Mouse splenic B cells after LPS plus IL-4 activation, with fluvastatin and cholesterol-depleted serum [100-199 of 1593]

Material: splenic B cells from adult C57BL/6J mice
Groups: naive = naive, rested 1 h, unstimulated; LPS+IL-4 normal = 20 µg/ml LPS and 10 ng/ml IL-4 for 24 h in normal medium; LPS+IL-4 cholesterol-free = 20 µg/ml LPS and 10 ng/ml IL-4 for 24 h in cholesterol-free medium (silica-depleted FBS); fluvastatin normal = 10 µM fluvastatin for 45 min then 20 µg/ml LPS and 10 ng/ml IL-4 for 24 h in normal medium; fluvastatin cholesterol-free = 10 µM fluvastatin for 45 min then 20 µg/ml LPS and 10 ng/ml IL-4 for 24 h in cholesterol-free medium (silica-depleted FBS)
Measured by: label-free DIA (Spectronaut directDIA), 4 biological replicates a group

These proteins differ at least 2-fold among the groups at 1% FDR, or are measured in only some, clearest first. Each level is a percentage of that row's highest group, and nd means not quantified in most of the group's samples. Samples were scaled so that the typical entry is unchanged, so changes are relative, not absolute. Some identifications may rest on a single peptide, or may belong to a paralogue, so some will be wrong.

gene name,accession,name,naive,LPS+IL-4 normal,LPS+IL-4 cholesterol-free,fluvastatin normal,fluvastatin cholesterol-free
Iars1,Q8BU30,"Isoleucine--tRNA ligase, cytoplasmic",31,89,98,99,100
Ifit1,Q64282,Antiviral innate immune response effector IFIT1,10,100,98,55,29
Ldlr,P35951,Low-density lipoprotein receptor,nd,20,62,51,100
Acaca,Q5SWU9,Acetyl-CoA carboxylase 1,26,76,98,92,100
Tacc3,Q9JJ11,Transforming acidic coiled-coil-containing protein 3,3,100,87,50,13
Cdc123,Q8CII2,Translation initiation factor eIF2 assembly protein,25,100,90,79,58
Jund,P15066,Transcription factor JunD,19,97,100,87,85
Sqstm1,Q64337,Sequestosome-1,21,82,70,100,93
Ugcg,O88693,Ceramide glucosyltransferase,22,54,57,77,100
Tmem41b,Q8K1A5,Transmembrane protein 41B,16,63,93,96,100
Hsd17b7,O88736,3-keto-steroid reductase/17-beta-hydroxysteroid dehydrogenase 7,19,51,73,85,100
Prag1,Q571I4,Inactive tyrosine-protein kinase PRAG1,14,67,100,48,56
Chaf1b,Q9D0N7,Chromatin assembly factor 1 subunit B,9,100,96,55,28
Ttc27,Q8CD92,Tetratricopeptide repeat protein 27,19,100,99,93,90
Pno1,Q9CPS7,RNA-binding protein PNO1,27,97,100,93,97
Il2rg,P34902,Cytokine receptor common subunit gamma,11,33,36,67,100
Hells,Q60848,Lymphocyte-specific helicase,19,88,100,56,52
Cd82,P40237,CD82 antigen,30,100,93,79,74
Sh2d3c,Q9QZS8,SH2 domain-containing protein 3C,100,25,19,29,13
Orc1,Q9Z1N2,Origin recognition complex subunit 1,17,84,100,60,53
Zfand5,O88878,AN1-type zinc finger protein 5,15,70,80,81,100
Scpep1,Q920A5,Retinoid-inducible serine carboxypeptidase,15,28,48,60,100
Ifih1,Q8R5F7,Interferon-induced helicase C domain-containing protein 1,nd,90,100,40,10
Hivep1,Q03172,Zinc finger protein 40,14,59,100,88,100
Nmd3,Q99L48,60S ribosomal export protein NMD3,30,94,100,87,84
Gnl3,Q8CI11,Guanine nucleotide-binding protein-like 3,32,78,91,77,100
Naa16,Q9DBB4,"N-alpha-acetyltransferase 16, NatA auxiliary subunit",24,100,94,73,58
Mtmr4,Q91XS1,"Phosphatidylinositol-3,5-bisphosphate 3-phosphatase MTMR4",11,100,91,68,45
Ripor2,Q80U16,Rho family-interacting cell polarization regulator 2,100,28,26,36,24
Atad5,Q4QY64,ATPase family AAA domain-containing protein 5,6,94,100,57,24
Xpot,Q9CRT8,Exportin-T,29,90,91,100,86
Eif4g1,Q6NZJ6,Eukaryotic translation initiation factor 4 gamma 1,35,96,100,90,87
Ctps1,P70698,CTP synthase 1,28,100,100,85,85
Larp1,Q6ZQ58,La-related protein 1,30,92,100,96,89
Nqo1,Q64669,NAD(P)H dehydrogenase [quinone] 1,2,59,29,100,40
Ybx3,Q9JKB3,Y-box-binding protein 3,23,89,100,89,78
Cebpz,P53569,CCAAT/enhancer-binding protein zeta,31,82,96,74,100
Ftsj3,Q9DBE9,pre-rRNA 2'-O-ribose RNA methyltransferase FTSJ3,31,83,100,74,99
Nudcd2,Q9CQ48,NudC domain-containing protein 2,12,100,96,63,74
Qsox2,Q3TMX7,Sulfhydryl oxidase 2,10,95,100,57,25
H2-Q8,P14430,"H-2 class I histocompatibility antigen, Q8 alpha chain",11,80,75,100,87
Fignl1,Q8BPY9,Fidgetin-like protein 1,4,100,91,64,37
Tep1,P97499,Telomerase protein component 1,5,71,100,64,nd
Heatr1,G3X9B1,G3X9HEAT repeat-containing protein 1,34,76,88,73,100
Nadk,P58058,NAD kinase,22,82,100,90,90
Noc2l,Q9WV70,Nucleolar complex protein 2 homolog,31,78,93,76,100
Wdr43,Q6ZQL4,WD repeat-containing protein 43,34,74,83,69,100
Utp4,Q8R2N2,U3 small nucleolar RNA-associated protein 4 homolog,31,75,87,69,100
Kctd14,A0A0U1RPG8,A0A0U1Potassium channel tetramerisation domain containing 14,16,88,98,84,100
Zfp36l1,P23950,mRNA decay activator protein ZFP36L1,22,74,67,88,100
Cit,P49025,Citron Rho-interacting kinase,nd,100,87,49,5
Wdr3,Q8BHB4,WD repeat-containing protein 3,34,75,88,74,100
Arap2,Q8BZ05,"Arf-GAP with Rho-GAP domain, ANK repeat and PH domain-containing protein 2",13,61,61,100,79
Kntc1,Q8C3Y4,Kinetochore-associated protein 1,nd,87,100,34,14
Rrm2,P11157,Ribonucleoside-diphosphate reductase subunit M2,5,100,91,61,23
Dgka,O88673,Diacylglycerol kinase alpha,100,23,14,67,40
Slc29a1,Q9JIM1,Equilibrative nucleoside transporter 1,19,91,97,81,100
Pdcd11,Q6NS46,Protein RRP5 homolog,37,81,94,73,100
Arfip2,Q8K221,Arfaptin-2,13,85,100,84,92
Tarbp1,E9Q368,tRNA (guanosine(18)-2'-O)-methyltransferase TARBP1,13,98,100,81,55
Abcc1,O35379,Multidrug resistance-associated protein 1,15,92,100,74,100
Taf4b,G5E8Z2,Transcription initiation factor TFIID subunit 4B,11,69,86,87,100
Knop1,Q9Z2Q2,Lysine-rich nucleolar protein 1,18,74,84,63,100
Hmgcr,Q01237,3-hydroxy-3-methylglutaryl-coenzyme A reductase,nd,23,59,69,100
Pes1,Q9EQ61,Pescadillo homolog,32,89,99,83,100
Inf2,Q0GNC1,Inverted formin-2,14,79,100,71,61
Dhcr24,Q8VCH6,Delta(24)-sterol reductase,nd,33,64,81,100
Aasdhppt,Q9CQF6,L-aminoadipate-semialdehyde dehydrogenase-phosphopantetheinyl transferase,18,92,100,60,54
Adgre5,Q9Z0M6,Adhesion G protein-coupled receptor E5,42,31,25,100,75
Stat5a,P42230,Signal transducer and activator of transcription 5A,18,74,72,71,100
Ifi203,O35368,Interferon-activable protein 203,100,34,30,37,35
Polr1e,Q8K202,DNA-directed RNA polymerase I subunit RPA49,29,85,99,70,100
Ubap2,Q91VX2,Ubiquitin-associated protein 2,20,83,97,84,100
Rbis,Q0VG62,Ribosomal biogenesis factor,21,82,100,76,57
Focad,A2AKG8,Focadhesin,11,89,100,52,38
Srfbp1,Q9CZ91,Serum response factor-binding protein 1,19,61,100,57,82
Mettl13,Q91YR5,eEF1A lysine and N-terminal methyltransferase,25,93,100,85,90
Thada,A8C756,tRNA (32-2'-O)-methyltransferase regulator THADA,18,100,95,86,57
Pld4,Q8BG07,5'-3' exonuclease PLD4,100,20,21,14,18
Swi5,Q8K3D3,DNA repair protein SWI5 homolog,nd,100,57,8,35
Noc3l,Q8VI84,Nucleolar complex protein 3 homolog,23,66,78,65,100
Pycr1,Q922W5,"Pyrroline-5-carboxylate reductase 1, mitochondrial",12,41,68,82,100
Ddx27,Q921N6,Probable ATP-dependent RNA helicase DDX27,35,83,94,73,100
Phip,Q8VDD9,PH-interacting protein,34,62,73,67,100
Cyp39a1,Q9JKJ9,24-hydroxycholesterol 7-alpha-hydroxylase,100,6,nd,nd,nd
Trim21,Q62191,E3 ubiquitin-protein ligase TRIM21,100,27,36,35,7
Aars1,Q8BGQ7,"Alanine--tRNA ligase, cytoplasmic",33,86,84,100,85
Slc1a5,P51912,Neutral amino acid transporter B(0),26,68,79,92,100
Rin3,P59729,Ras and Rab interactor 3,100,34,34,37,23
Selenbp1,P17563,Methanethiol oxidase,100,22,17,20,14
Ptgr1,Q91YR9,Prostaglandin reductase 1,100,49,41,52,30
Atf6b,O35451,Cyclic AMP-dependent transcription factor ATF-6 beta,13,65,88,51,100
Nars1,Q8BP47,"Asparagine--tRNA ligase, cytoplasmic",35,86,88,100,95
Ddx49,Q4FZF3,Probable ATP-dependent RNA helicase DDX49,33,86,100,77,94
Impdh1,P50096,Inosine-5'-monophosphate dehydrogenase 1,24,79,97,85,100
Hspbp1,Q99P31,Hsp70-binding protein 1,32,100,94,86,89
Nifk,Q91VE6,MKI67 FHA domain-interacting nucleolar phosphoprotein,32,81,100,73,99
Dock10,Q8BZN6,Dedicator of cytokinesis protein 10,39,85,81,98,100
Mybbp1a,Q7TPV4,Myb-binding protein 1A,39,85,95,81,100
Grwd1,Q810D6,Glutamate-rich WD repeat-containing protein 1,35,90,100,81,91